Proteome of single whole Caenorhabditis elegans hermaphrodites across adult days 1 to 10 [1-297 of 1188]

Individual, genetically identical C. elegans hermaphrodites were picked on each day from adult day 1 to adult day 10, and each worm was lysed whole and analysed by label-free mass spectrometry. The series spans the reproductive period, which ends after the first few adult days, into early old age, when mobility declines and deaths begin. Each worm is measured whole, so young adults include their germline and the embryos held in the uterus.

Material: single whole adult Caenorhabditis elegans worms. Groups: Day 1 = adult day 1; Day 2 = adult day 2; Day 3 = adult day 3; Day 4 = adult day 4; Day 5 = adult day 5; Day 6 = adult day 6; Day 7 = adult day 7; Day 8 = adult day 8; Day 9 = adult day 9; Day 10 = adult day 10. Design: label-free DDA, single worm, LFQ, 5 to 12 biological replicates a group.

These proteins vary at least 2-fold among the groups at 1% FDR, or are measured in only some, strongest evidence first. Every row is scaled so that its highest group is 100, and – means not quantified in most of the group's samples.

gene	protein id	protein	Day 1	Day 2	Day 3	Day 4	Day 5	Day 6	Day 7	Day 8	Day 9	Day 10
far-3	Q19478	Fatty Acid/Retinol binding protein	–	<1	3	9	31	42	55	100	97	68
CELE_W05H9.1	Q23179	Lysosome-Related Organelle protein	<1	1	6	13	27	41	57	68	67	100
tep-1	O46015	TEP (ThiolEster containing Protein)	<1	1	4	10	34	42	56	54	100	98
ule-1	O01780	Uterine Lumin Expressed/locailized	1	9	12	12	34	43	47	59	81	100
C25E10.8	Q18157	TIL domain-containing protein	–	–	1	3	14	27	41	64	67	100
CELE_Y62H9A.5	Q9XWS6	Conserved secreted protein	1	3	4	6	30	33	52	65	66	100
CELE_E04F6.9	Q19064	Periplasmic protein	1	5	17	29	51	78	71	70	75	100
C08F11.12/Y45F10C.2	Q9U3R0	UPF0375 protein C08F11.12	1	9	20	22	42	49	100	86	65	94
CELE_ZK105.1	Q965Z4	DUF19 domain-containing protein	1	2	8	14	44	55	65	66	100	97
C42D4.1	Q18577	DUF148 domain-containing protein	1	5	11	22	45	56	55	57	83	100
CELE_E04F6.8	Q19063	Cuticle protein	2	7	14	26	49	65	86	96	93	100
clec-146	B7WNB3	C-type lectin domain-containing protein	–	2	3	6	24	35	42	43	79	100
lys-7	O16202	Lysozyme-like protein 7	2	4	9	15	18	25	36	43	62	100
far-6	Q9XUB7	Fatty Acid/Retinol binding protein	2	8	18	27	41	52	65	77	79	100
skpo-1	Q20616	Peroxidase skpo-1	2	13	27	33	60	73	70	53	100	96
pud-2.1	G5EBF3	Protein Up-regulated in Daf-2(Gf)	2	16	82	100	93	89	99	67	30	14
CELE_Y53H1B.2	G5EDV7	Slit-like 3 protein	2	9	26	41	70	75	74	54	100	75
vit-5	P06125	Vitellogenin-5	2	16	36	48	68	82	76	68	93	100
ttr-6	O17345	TransThyretin-Related family domain	2	10	20	33	56	67	78	100	89	98
cht-3	Q18143	Chitinase-like protein C25A8.4	2	16	33	44	56	65	88	80	85	100
acdh-1	H2KZG6	Acyl CoA DeHydrogenase	100	77	25	14	7	6	5	4	2	2
cpi-1	G5EDZ9	Cystatin cpi-1	2	7	23	36	74	90	70	60	100	74
ule-5	Q9XWT3	Uterine Lumin Expressed/locailized	2	10	11	11	33	42	46	71	65	100
CELE_T12D8.5	O45783	Secreted protein	7	3	2	6	17	29	44	62	85	100
CELE_D1086.3	O17725	DUF19 domain-containing protein	2	8	28	43	66	73	87	100	83	94
ttr-51	O62289	TransThyretin-Related family domain	3	4	8	12	22	32	44	63	72	100
CELE_Y62H9A.3	Q9XWT5	Candidate secreted effector protein	3	12	20	23	41	55	67	59	100	93
F08B12.4	Q19191	Uncharacterized protein F08B12.4	3	4	7	13	25	32	48	64	78	100
nas-11	Q21432	Zinc metalloproteinase nas-11	5	3	10	21	40	53	53	85	100	88
ttr-16	P55955	Transthyretin-like protein 16	3	7	13	26	77	100	37	23	87	67
pmt-1	Q23552	Phosphoethanolamine N-methyltransferase 1	100	42	26	23	19	14	11	6	6	3
tbh-1	Q9XTQ6	Tyramine beta-hydroxylase	3	23	36	28	53	62	53	52	100	85
B0513.4	O45227	Transposase	3	10	24	41	54	56	86	99	98	100
CELE_F48E3.4	Q9GPA1	Peptidase S1 domain-containing protein	3	14	28	42	58	72	89	86	100	100
perm-4	O44144	PERMeable eggshell	3	20	38	59	71	85	94	99	81	100
asp-1	G5EEI4	Aspartic protease 1	62	96	96	100	45	58	10	4	3	5
ttr-25	Q9XXQ6	TransThyretin-Related family domain	3	8	21	34	46	54	73	73	80	100
CELE_Y37D8A.19	Q9XWU9	Secreted protein	3	7	11	10	31	36	31	39	57	100
ttr-41	Q86NH9	TransThyretin-Related family domain	4	5	7	25	46	61	42	38	100	65
mthf-1	Q17693	Probable methylenetetrahydrofolate reductase (NADPH)	100	75	44	40	23	12	5	4	12	10
ttr-45	Q2EEM8	TransThyretin-Related family domain	4	7	15	21	28	43	57	68	74	100
C39D10.7	Q18529	Chitin-binding type-2 domain-containing protein	4	19	32	44	66	76	77	80	94	100
vit-2	P05690	Vitellogenin-2	4	22	45	54	71	78	81	69	91	100
lys-4	Q20964	LYSozyme	100	89	58	43	25	20	8	4	–	7
cle-1	G5EDQ4	CLE-1C protein	5	8	21	32	45	60	50	54	80	100
pho-14	O17373	Intestinal acid PHOsphatase	5	11	20	22	47	58	60	59	91	100
lgmn-1	G5EBF4	Legumain	5	6	16	24	40	45	72	71	78	100
perm-2	O44145	PERMeable eggshell	5	29	49	63	89	79	82	70	86	100
vit-4	P18947	Vitellogenin-4	5	29	53	65	73	76	92	84	88	100
CELE_Y57G11B.5	O18224	DUF19 domain-containing protein	5	26	29	29	49	58	85	91	100	100
sur-5	Q21166	Acetoacetyl-CoA synthetase	100	99	67	55	27	19	17	–	5	–
CELE_ZK813.3	Q23604	FIP (Fungus-Induced Protein) Related	6	11	13	17	30	49	57	82	73	100
cyp-14a5	Q27531	CYtochrome P450 family	–	4	15	30	55	74	70	86	100	43
vit-6	P18948	Vitellogenin-6	6	27	53	65	72	74	84	77	86	100
CELE_F40F8.5	H2L2A2	Filaggrin-like	4	9	17	30	38	44	76	89	84	100
CELE_Y62H9A.4	Q9XWT4	DUF4362 domain-containing protein	6	27	34	30	50	71	78	74	100	99
ugt-29	H2L0C9	Glucuronosyltransferase	6	8	20	30	58	72	71	59	100	67
lbp-2	Q20224	Fatty acid-binding protein homolog 2	6	14	25	36	56	67	72	76	88	100
ugt-31	Q86S61	Glucuronosyltransferase	–	6	21	42	77	85	97	96	100	54
tag-225	Q21265	Putative metalloproteinase inhibitor tag-225	7	12	18	27	43	53	72	82	94	100
bcat-1	P54688	Branched-chain-amino-acid aminotransferase, cytosolic	100	80	32	24	16	13	14	9	7	–
CELE_ZC373.2	Q23258	Secreted protein	7	12	14	10	21	29	60	69	81	100
ttr-24	Q9XXR4	TransThyretin-Related family domain	7	15	28	35	48	57	67	71	70	100
dct-18	O62277	DAF-16/FOXO Controlled, germline Tumor affecting	100	71	58	59	58	50	36	24	25	7
spp-10	Q4JFH6	SaPosin-like Protein family	7	19	36	41	66	74	64	66	77	100
CELE_W01F3.2	O62390	Uncharacterized protein	7	10	20	34	65	64	77	68	100	82
hsp-43	H2KYS1	SHSP domain-containing protein	7	22	39	53	59	61	98	90	96	100
C39E9.8	Q7JLS6	DUF19 domain-containing protein	8	22	48	67	84	80	79	72	82	100
sip-1	Q20363	Stress-induced protein 1	8	24	46	48	79	80	82	83	98	100
ddo-3	O01739	D-aspartate oxidase 3	8	25	40	50	69	73	80	84	93	100
clec-1	Q22966	C-type lectin domain-containing protein	8	46	88	100	88	94	99	70	72	34
col-184	I2HA94	Col_cuticle_N domain-containing protein	9	35	37	42	57	45	84	100	64	87
CELE_D1054.10	Q18943	DUF1525 domain-containing protein	9	22	23	22	40	53	60	59	81	100
ppw-2	Q9N585	Piwi-like protein	13	9	4	5	6	13	11	26	39	100
txdc-12.1	Q9NA78	Thioredoxin domain-containing protein	100	54	34	32	27	25	23	25	16	9
aagr-2	Q21750	P-type domain-containing protein	9	27	32	38	65	77	71	67	100	82
asp-13	Q22972	Peptidase A1 domain-containing protein	49	100	89	74	85	73	9	–	–	–
CELE_F25E2.2	G4SF79	Abnormal cell migration protein 18-like fibronectin type I domain-containing protein	9	30	49	66	82	84	84	81	88	100
C53B7.2	Q18805	TIL domain-containing protein	–	9	16	23	22	29	46	68	59	100
pmp-5	H2L034	ABC transmembrane type-1 domain-containing protein	100	72	47	33	20	18	16	9	14	12
CELE_Y32F6A.5	G5EDP0	Retinoid-inducible serine carboxypeptidase	9	25	37	50	60	63	87	90	100	96
asp-4	Q21966	Aspartic protease 4	10	16	32	44	76	82	80	62	100	85
rpl-24	O01868	Large ribosomal subunit protein eL24	100	43	27	23	18	14	10	10	17	21
clu-1	P34466	Clustered mitochondria protein homolog	100	49	27	19	20	16	10	13	16	18
ule-2	Q067X2	Uterine Lumin Expressed/locailized	10	26	29	32	50	54	71	89	94	100
ccg-1	Q9NA39	Conserved Cysteine/Glycine domain protein	10	14	25	32	42	53	64	74	67	100
CELE_T05E12.3	Q9XUR6	BTB domain-containing protein	–	3	–	5	18	35	63	41	74	100
tyr-4	O01497	TYRosinase	10	22	38	53	67	74	86	95	97	100
ule-3	Q18947	Uterine Lumin Expressed/locailized	10	27	24	24	52	73	77	81	100	93
K12H4.7	P34528	Putative serine protease K12H4.7	52	65	100	85	64	62	9	9	–	–
C08A9.10	Q27GT6	DUF19 domain-containing protein	–	–	6	7	19	22	32	30	62	100
cpi-2	G5ECM9	Cystatin cpi-2	11	19	23	33	46	60	92	100	83	89
ttr-15	Q22288	Transthyretin-like protein 15	10	16	22	36	63	78	61	71	100	73
nola-3	Q9XVR8	Putative H/ACA ribonucleoprotein complex subunit 3	100	43	16	14	14	11	18	20	17	33
Y37D8A.2	Q9XWV2	Putative phospholipase B-like 1	11	25	40	49	72	77	74	73	100	85
ttr-54	Q22499	TransThyretin-Related family domain	–	–	–	11	21	33	52	65	73	100
F37H8.5	O17861	GILT-like protein F37H8.5	12	25	46	57	69	78	89	94	100	94
CELE_ZK6.11	Q6EZG8	CUB_2 domain-containing protein	100	76	47	41	34	26	32	12	16	11
fip-5	Q20276	Fungus-Induced Protein	12	21	35	48	61	73	68	95	74	100
fat-2	G5EGA5	Delta(12) fatty acid desaturase fat-2	100	71	61	39	30	22	17	24	9	–
sma-1	G5EBH3	Spectrin beta chain	14	12	16	28	55	65	69	100	100	64
alh-13	P54889	Probable delta-1-pyrroline-5-carboxylate synthase	100	61	43	30	22	17	–	11	–	–
hex-1	Q22492	Beta-hexosaminidase A	12	21	34	45	61	63	72	66	100	79
rpl-28	Q21930	Large ribosomal subunit protein eL28	100	45	35	28	18	19	15	17	12	19
CELE_ZK822.2	Q23614	DUF148 domain-containing protein	–	12	21	23	42	48	63	73	88	100
B0403.3	Q11077	Uncharacterized protein B0403.3	–	7	21	43	59	61	89	81	86	100
valv-1	Q17522	LIM zinc-binding domain-containing protein	11	10	23	40	54	52	64	100	60	63
ttr-5	Q03575	Transthyretin-like protein 5	–	8	11	20	51	66	41	36	100	82
lfi-1	A0A5E4M3N2	Lin-5 (Five) Interacting protein	12	37	51	63	66	71	90	98	82	100
ctsa-2	Q94269	Carboxypeptidase	100	69	40	34	25	27	26	18	16	13
numr-2	Q19209	NUclear localized Metal Responsive	–	8	12	33	56	59	62	72	100	81
CELE_F55B11.4	O17890	UPAR/Ly6 domain-containing protein	–	10	38	55	61	70	54	50	100	69
nrf-5	Q93796	Nose resistant to fluoxetine protein 5	13	31	43	53	51	55	90	100	84	77
ttr-47	O61977	TransThyretin-Related family domain	12	31	51	64	74	100	87	87	95	93
CELE_T28A11.2	A5HU97	DUF19 domain-containing protein	11	19	31	45	68	77	86	81	100	99
R102.4	Q21890	Uncharacterized protein R102.4	70	95	100	96	55	46	38	32	–	13
vit-3	Q9N4J2	Vitellogenin-3	7	60	76	78	95	100	74	60	84	76
C27B7.9	Q7YTR9	INSulin related	–	10	31	49	69	56	96	76	95	100
cpl-1	O45734	Cathepsin L-like	14	23	31	37	58	62	77	63	100	93
swm-1	Q18158	Serine protease inhibitor swm-1	–	8	13	20	34	46	70	70	81	100
lec-5	G5EFI4	Galectin	14	22	31	38	46	55	79	81	89	100
pcp-5	P34676	Prolyl carboxy peptidase like protein 5	15	27	35	40	57	53	67	76	90	100
ttr-2	P34500	Transthyretin-like protein 2	15	24	30	29	58	67	71	63	80	100
F37C4.5	O44400	Protein F37C4.5	15	27	46	66	88	100	92	74	75	44
ugt-26	B1Q250	UDP-glucuronosyltransferase	15	19	29	50	74	92	89	100	94	56
nlp-24	Q20011	Neuropeptide-Like Protein	79	100	84	46	17	12	7	–	–	–
msa-1	P91844	Microfilaria Surface-Associated protein	15	29	45	63	82	79	100	85	88	57
ttr-44	E3W741	TransThyretin-Related family domain	9	15	27	40	41	49	99	100	82	92
acp-6	Q9GUF2	ACid Phosphatase family	12	74	85	100	87	82	54	55	44	41
lec-8	Q09610	Probable galaptin lec-8	16	33	50	71	79	85	94	100	89	67
acs-5	Q9XWD1	Arachidonate--CoA ligase	89	100	82	82	65	55	43	35	33	16
srp-7	G5EBT3	SERPIN domain-containing protein	16	26	30	40	47	57	67	77	87	100
endu-1	Q21109	Endoribonuclease endu-1	–	13	21	35	51	55	76	64	100	93
rps-30	Q18231	40S ribosomal protein S30	100	42	43	37	28	25	25	27	14	27
asp-5	O01532	Peptidase A1 domain-containing protein	53	76	83	100	65	73	27	14	13	17
fkb-5	P91180	Peptidylprolyl isomerase	100	60	33	30	32	27	27	24	26	17
rps-7	Q23312	Small ribosomal subunit protein eS7	100	44	31	27	21	21	17	17	21	21
CELE_T19B10.2	Q22562	DUF19 domain-containing protein	20	17	21	28	41	52	61	82	100	90
rpl-23A.1	P48162	Large ribosomal subunit protein uL23A	100	47	38	34	25	24	26	29	22	17
rpl-37A	Q9U2A8	Large ribosomal subunit protein eL43	100	48	40	32	29	26	16	21	17	21
hsp-17	Q20660	SHSP domain-containing protein	18	21	27	43	50	50	68	68	100	77
msra-1	O02089	Peptide-methionine (S)-S-oxide reductase	95	100	74	75	70	62	48	36	33	18
rpl-9	Q95Y90	Large ribosomal subunit protein uL6	100	47	31	30	33	32	20	18	30	28
rpl-12	P61866	Large ribosomal subunit protein uL11	100	42	34	30	23	21	19	19	18	20
rpl-23A.2	Q20647	Large ribosomal subunit protein uL23B	100	38	30	26	26	27	21	18	20	24
C30G12.2	Q09486	DeHydrogenases, Short chain	100	87	72	58	43	56	27	26	9	–
dkc-1	O17919	Putative H/ACA ribonucleoprotein complex subunit 4	100	47	22	21	18	19	23	26	27	39
aagr-4	O17352	Gal_mutarotas_2 domain-containing protein	100	63	44	42	36	26	13	–	–	–
rpl-27	P91914	Large ribosomal subunit protein eL27	100	41	34	32	29	30	23	21	23	18
rpl-14	Q9XVE9	60S ribosomal protein L14	100	41	31	26	19	19	21	21	18	21
rpl-38	O17570	Large ribosomal subunit protein eL38	100	41	31	30	24	23	20	21	18	19
scav-3	Q9XTT3	SCAVenger receptor (CD36 family) related	19	20	27	25	39	42	44	36	91	100
rps-20	Q8WQA8	40S ribosomal protein S20	100	48	40	39	30	31	29	25	19	22
ivns-1	Q21854	BTB domain-containing protein	39	85	100	100	85	71	66	52	43	19
rpl-13A	Q27389	Large ribosomal subunit protein uL13	100	42	38	35	30	29	25	21	19	22
idh-1	H9G2T4	Isocitrate dehydrogenase	100	97	76	75	64	53	43	31	30	19
adh-1	Q17334	Alcohol dehydrogenase 1	19	49	55	71	77	89	93	100	85	93
ZK550.6	O62515	Probable phytanoyl-CoA dioxygenase	19	65	91	91	66	63	88	100	93	86
ttr-35	Q19694	TransThyretin-Related family domain	–	12	13	28	48	56	76	84	95	100
rpl-5	P49405	Large ribosomal subunit protein uL18	100	44	34	30	30	27	20	19	28	26
ttr-36	Q45EK1	TransThyretin-Related family domain	8	12	25	34	44	51	83	82	62	100
rpl-34	A3QMC5	60S ribosomal protein L34	100	40	35	32	24	24	24	24	19	22
asp-2	Q86NE0	Peptidase A1 domain-containing protein	71	100	96	87	67	68	29	13	12	15
spp-2	Q8MPX7	Saposin B-type domain-containing protein	–	7	12	13	22	39	48	51	57	100
rpl-11.2	Q19162	Large ribosomal subunit protein uL5B	100	45	33	33	31	29	23	21	20	23
gst-26	Q9NAB4	Glutathione S-Transferase	90	93	96	100	55	50	54	44	39	18
rpl-18A	O44480	Large ribosomal subunit protein eL20	100	40	34	31	26	24	24	23	20	20
lbp-3	Q20222	Fatty acid-binding protein homolog 3	13	20	29	40	52	66	73	82	85	100
sams-1	O17680	Probable S-adenosylmethionine synthase 1	100	88	71	66	52	45	45	35	30	20
tdo-2	Q09474	Tryptophan 2,3-dioxygenase	83	88	100	94	76	63	55	40	33	19
lec-9	G5EC10	Galectin	27	45	58	81	100	100	62	52	50	20
rpl-35	P34662	Large ribosomal subunit protein uL29	100	42	31	28	23	20	26	28	21	23
rpl-18	O45946	Large ribosomal subunit protein eL18	100	41	30	27	21	21	24	26	20	22
CELE_F20D1.3	Q93535	Protein Skeletor	20	25	39	53	79	93	100	87	92	57
brp-1	Q9U1S2	Bypass of Response to Pheromone in yeast	18	26	33	38	61	64	70	72	100	99
cpr-5	P43509	Cathepsin B-like cysteine proteinase 5	100	63	13	12	18	23	37	26	26	18
dpyd-1	Q18164	Dihydropyrimidine dehydrogenase [NADP(+)]	100	88	79	67	57	47	38	31	34	20
pod-2	H2L0M0	Acetyl-CoA carboxylase	98	100	90	85	70	59	53	48	38	21
spp-14	Q2XN18	Saposin B-type domain-containing protein	14	15	13	20	30	47	55	50	67	100
ttr-18	Q17473	TransThyretin-Related family domain	21	28	33	48	61	75	80	100	73	79
ZC412.3	Q23307	Uncharacterized protein ZC412.3	10	19	27	34	70	91	90	80	100	85
CELE_F55B11.2	O17891	DUF19 domain-containing protein	18	27	29	27	46	49	66	74	81	100
ctsa-1.1	P52717	Serine carboxypeptidase ctsa-1.1	22	29	43	52	68	72	93	100	82	87
CELE_Y69H2.3	A8WI97	Follistatin-like domain-containing protein	14	29	30	32	50	57	100	100	90	77
rps-10	O01869	S10_plectin domain-containing protein	100	48	41	37	29	28	24	22	23	24
ilys-5	A0A0K3AYJ1	Lysozyme	84	100	65	54	41	36	33	37	13	23
rpl-30	Q9XWS4	60S ribosomal protein L30	100	45	43	37	31	30	25	25	22	23
rpl-19	O02639	Large ribosomal subunit protein eL19	100	44	40	37	32	35	29	25	23	22
rpl-36	P49181	Large ribosomal subunit protein eL36	100	47	34	30	23	22	27	27	23	24
rpl-6	P47991	Large ribosomal subunit protein eL6	100	48	39	35	31	32	26	26	23	22
rpl-13	P91128	Large ribosomal subunit protein eL13	100	44	35	32	31	30	26	23	24	26
rpl-7A	Q966C6	Large ribosomal subunit protein eL8	100	42	32	29	24	25	23	24	23	23
kynu-1	Q18026	Kynureninase	19	39	63	87	95	100	88	85	95	64
hphd-1	Q9U2M4	Hydroxyacid-oxoacid transhydrogenase, mitochondrial	83	100	86	84	92	88	53	35	40	22
rack-1	Q21215	Small ribosomal subunit protein RACK1	100	52	40	34	39	38	27	23	30	27
alh-10	Q18822	Aldedh domain-containing protein	23	44	66	85	95	88	93	85	100	64
pmt-2	Q22993	Phosphoethanolamine N-methyltransferase 2	76	100	91	97	86	77	60	50	45	23
dsc-4	G5ECG7	Microsomal triglyceride transfer protein homolog	100	93	67	66	68	64	50	42	31	23
rpl-26	Q19869	Large ribosomal subunit protein uL24	100	39	46	45	35	31	25	23	29	32
strl-1	O17883	Steroidogenic acute regulatory-like protein 1	–	17	28	39	61	58	73	80	100	91
cpr-6	P43510	Cathepsin B-like cysteine proteinase 6	18	35	53	61	92	96	100	81	100	96
rps-8	P48156	Small ribosomal subunit protein eS8	100	43	35	32	33	33	23	24	28	28
icl-1	Q10663	Bifunctional glyoxylate cycle protein	23	30	40	52	61	69	78	86	100	94
CELE_K06G5.1	Q9XUT9	VWFA domain-containing protein	40	19	15	18	22	24	38	44	51	100
ctsa-1.2	P52715	Serine carboxypeptidase ctsa-1.2	34	72	100	83	49	36	47	36	14	28
rpl-4	O02056	Large ribosomal subunit protein uL4	100	46	42	37	32	31	26	24	28	29
rpl-10L	Q09533	Large ribosomal subunit protein uL16	100	40	42	37	27	26	24	28	24	27
cpt-1	Q9U2F2	Carnitine O-palmitoyltransferase	20	28	34	38	42	50	66	88	100	96
CELE_D1086.1	O17726	DUF19 domain-containing protein	–	12	21	36	52	57	57	49	80	100
ctl-1	O61235	Catalase-2	24	35	47	53	63	78	88	100	97	74
dur-1	Q95ZV0	Dauer Up-Regulated	45	27	20	24	45	51	67	84	99	100
rps-22	O17218	Ribosomal Protein, Small subunit	100	52	41	35	29	27	27	24	26	28
rps-16	Q22054	Small ribosomal subunit protein uS9	100	50	37	33	27	26	27	27	24	27
Y48A6B.3	Q9XXD4	Putative H/ACA ribonucleoprotein complex subunit 2-like protein	100	49	14	12	28	34	31	44	32	49
C02D5.4	D7SFI3	Glutathione S-transferase omega	24	35	43	56	83	100	72	67	75	45
rpl-3	P50880	Large ribosomal subunit protein uL3	100	43	38	36	32	30	25	25	26	24
T28D9.1	Q10020	Uncharacterized protein T28D9.1	28	17	23	27	34	40	57	73	71	100
CELE_F55G11.4	G5EC22	CUB_2 domain-containing protein	–	–	13	26	58	61	100	99	91	76
gst-4	Q21355	Glutathione S-transferase 4	24	47	61	84	100	99	90	94	87	45
rpl-22	P52819	Large ribosomal subunit protein eL22	100	42	34	35	33	34	28	26	25	26
atic-1	Q95QQ4	AICAR transformylase/inosine monophosphate cyclohydrolase	41	60	73	96	100	93	78	67	45	19
zig-11	Q9BPN5	Ig-like domain-containing protein	25	31	39	48	73	80	70	61	100	89
rps-28	Q95Y04	Small ribosomal subunit protein eS28	100	50	56	47	38	34	29	25	23	26
rps-6	Q9NEN6	Small ribosomal subunit protein eS6	100	54	43	38	33	34	32	25	27	28
pdi-2	Q17770	Protein disulfide-isomerase 2	100	62	49	48	37	33	33	31	30	25
CELE_ZK970.7	Q23683	DUF148 domain-containing protein	–	–	13	32	63	77	89	100	90	91
tbb-6	G5EF01	Tubulin beta chain	–	–	25	61	96	98	100	89	83	53
ZK353.9	Q95ZI6	PITH domain-containing protein ZK353.9	25	48	57	61	62	65	79	100	79	96
rpl-32	Q22716	60S ribosomal protein L32	100	45	52	46	30	27	27	28	22	36
rpl-7	O01802	Large ribosomal subunit protein uL30	100	48	36	34	31	31	29	26	26	26
ugt-49	Q17399	UDP-glucuronosyltransferase	100	55	56	45	27	25	33	45	25	26
rpl-35A	P49180	Large ribosomal subunit protein eL33	100	51	35	31	32	31	26	26	28	29
adk-1	Q93934	Adenosine kinase	100	86	73	69	62	58	37	36	32	26
rps-19	O18650	Small ribosomal subunit protein eS19	100	48	46	41	36	36	34	31	26	30
rps-18	O18240	40S ribosomal protein S18	100	53	43	38	29	29	30	26	26	29
aco-1	Q23500	Cytoplasmic aconitate hydratase	100	90	75	71	58	54	47	43	39	26
pat-10	G5EF37	Paralysed Arrest at Two-fold	65	56	91	100	99	93	43	46	25	22
CELE_F52E4.5	Q20675	Fucose-specific lectin	23	20	29	38	85	90	83	89	100	65
CELE_F35E12.10	O02362	CUB_2 domain-containing protein	25	35	41	52	68	78	100	87	91	83
CELE_F35D11.4	Q20034	CYTH domain-containing protein	26	80	100	87	65	58	39	41	26	36
fat-1	Q9NEQ0	Omega-3 fatty acid desaturase fat-1	100	21	15	11	12	–	–	–	–	–
CELE_Y57A10A.26	Q9NA74	GST N-terminal domain-containing protein	27	26	35	35	78	90	59	44	100	95
clp-4	Q8IAA9	Calpain clp-4	30	27	31	36	73	85	77	70	100	92
rps-3A	P48154	Small ribosomal subunit protein eS1	100	48	41	36	33	31	28	27	30	31
rplp-0	Q93572	Large ribosomal subunit protein uL10	100	51	53	46	40	40	32	27	32	34
cbl-1	O02215	Gamma-cystathionase	24	52	76	95	100	95	91	81	57	33
catp-3	O16331	Cation_ATPase_N domain-containing protein	49	9	61	100	94	82	68	46	39	19
dpy-18	Q10576	Prolyl 4-hydroxylase subunit alpha-1	100	54	37	38	39	41	39	34	32	20
R05D3.9/R05D3.10	P34542	Uncharacterized protein R05D3.9	25	32	42	61	89	100	64	60	84	53
CELE_F54F7.3	Q20790	DUF19 domain-containing protein	40	32	27	28	28	34	49	67	86	100
rps-12	P49196	Small ribosomal subunit protein eS12	100	52	41	36	37	37	28	27	30	27
C01B10.3	Q17543	Endonuclease/exonuclease/phosphatase family protein	27	44	53	65	83	92	100	99	100	79
glh-4	O76743	ATP-dependent RNA helicase glh-4	19	17	18	13	25	38	49	48	77	100
garr-1	Q9TYK1	Probable H/ACA ribonucleoprotein complex subunit 1-like protein	100	64	50	37	36	33	19	30	31	42
glb-1	P30627	Globin-like protein	19	33	61	67	81	85	100	67	59	37
F09B12.3	O62146	Putative phospholipase B-like 2	100	68	52	52	52	50	45	37	37	27
ttr-17	Q9XWL1	TransThyretin-Related family domain	–	–	–	10	23	38	–	–	100	42
CELE_D1086.11	C6KRN4	DUF19 domain-containing protein	17	34	32	35	50	47	78	85	72	100
rpl-17	Q9BL19	Large ribosomal subunit protein uL22	100	50	40	38	32	35	30	29	27	28
cpn-4	O44727	Calponin-homology (CH) domain-containing protein	27	43	42	62	69	81	93	100	98	99
rps-15	Q9XVP0	Small ribosomal subunit protein uS19	100	52	41	36	29	27	31	32	32	39
rpl-37.2	P49622	Large ribosomal subunit protein eL37	100	42	42	38	40	39	28	23	15	24
CELE_W01A11.1	Q23068	Epoxide hydrolase	28	51	67	79	89	100	92	95	84	81
pgp-6	Q1ZXU6	p-GlycoProtein related	30	28	38	44	61	73	77	94	94	100
gst-10	Q9N4X8	Glutathione S-transferase P 10	47	65	91	100	99	94	86	77	59	27
rps-23	Q19877	Small ribosomal subunit protein uS12	100	62	40	36	28	30	29	30	25	30
rps-13	P51404	Small ribosomal subunit protein uS15	100	53	47	43	34	31	28	30	32	30
cpr-9	Q20950	Pept_C1 domain-containing protein	52	52	97	100	60	59	21	16	24	31
lec-6	Q9N384	Galectin	28	36	52	71	100	96	82	75	57	30
rpl-36A	P48166	Large ribosomal subunit protein eL42	100	46	37	33	26	26	29	36	28	35
CELE_Y105C5A.8	Q2HQL2	DUF19 domain-containing protein	–	28	35	46	58	71	86	90	91	100
sams-4	P50306	Probable S-adenosylmethionine synthase 4	100	56	43	37	31	29	28	39	39	47
CELE_Y37E3.8	Q9BKU5	60S ribosomal protein L27a	100	57	43	35	29	28	31	32	32	36
pyr-1	Q18990	Multifunctional protein pyr-1	100	84	74	70	54	49	37	38	32	29
rps-14	P48150	Small ribosomal subunit protein uS11	100	50	37	36	30	31	35	37	29	32
dpf-2	Q18253	Dipeptidyl peptidase family member 2	–	23	33	39	55	64	75	88	89	100
trap-2	Q22169	Translocon-associated protein subunit beta	100	70	59	55	45	46	–	–	37	29
let-767	Q09517	Very-long-chain 3-oxooacyl-coA reductase let-767	96	91	100	88	73	55	48	45	38	29
ahcy-1	P27604	Adenosylhomocysteinase	100	75	61	61	46	41	40	38	31	29
CELE_F59B1.2	O61880	Secreted protein	29	31	35	54	73	90	76	78	98	100
CELE_T22B7.7	Q23044	HotDog ACOT-type domain-containing protein	24	20	51	83	100	83	81	90	78	79
gst-24	Q93694	Glutathione S-Transferase	–	29	55	81	93	97	100	97	80	58
rps-3	P48152	Small ribosomal subunit protein uS3	100	54	42	41	34	33	29	31	32	32
plin-1	A8WHP8	Perilipin-1 homolog	29	47	52	58	67	71	100	96	92	88
rps-4	Q9N3X2	Small ribosomal subunit protein eS4	100	53	41	38	31	30	30	30	30	30
rplp-2.1	O01504	Large ribosomal subunit protein P2	100	47	42	41	32	32	31	29	33	32
nsph-3.2	Q17633	Nematode Specific Peptide family	100	57	29	32	11	17	23	27	55	56
rpl-8	Q9XVF7	Large ribosomal subunit protein uL2	100	48	43	41	32	30	30	33	33	35
rpl-21	P34334	Large ribosomal subunit protein eL21	100	48	36	35	32	30	31	35	34	37
cpz-1	G5EGP8	Cathepsin Z-1	20	32	38	40	64	59	72	69	100	91
thn-2	Q19876	THaumatiN family	–	9	9	17	64	95	100	85	59	83
rps-2	P51403	Small ribosomal subunit protein uS5	100	55	46	42	38	37	32	30	33	35
ampd-1	H2KZ18	AMP deaminase	51	70	86	100	81	74	62	59	51	30
mtrr-1	Q17574	Methionine synthase reductase	100	98	70	61	49	47	42	38	30	30
T03F6.3	Q9XVJ2	Glucosamine-6-phosphate deaminase	24	46	60	72	100	96	67	63	68	37
fbxa-72	A0A0K3AVH4	FTH domain-containing protein	76	100	74	62	47	42	47	35	25	–
rps-9	Q20228	Small ribosomal subunit protein uS4	100	60	41	39	31	31	33	33	31	31

Many secreted proteins climb steadily with age and peak late: vitellogenin VIT-5, the fatty acid/retinol-binding proteins FAR-3 and FAR-6, several transthyretin-related proteins, the lysozyme LYS-7 and the chitinase-like CHT-3. The fatty acid oxidation enzyme ACDH-1, the phosphoethanolamine methyltransferase PMT-1 and ribosomal protein RPL-14 are highest on day 1 and fall sharply afterwards. The higher ribosomal and histone levels on day 1 probably reflect the growing, egg-producing young adult.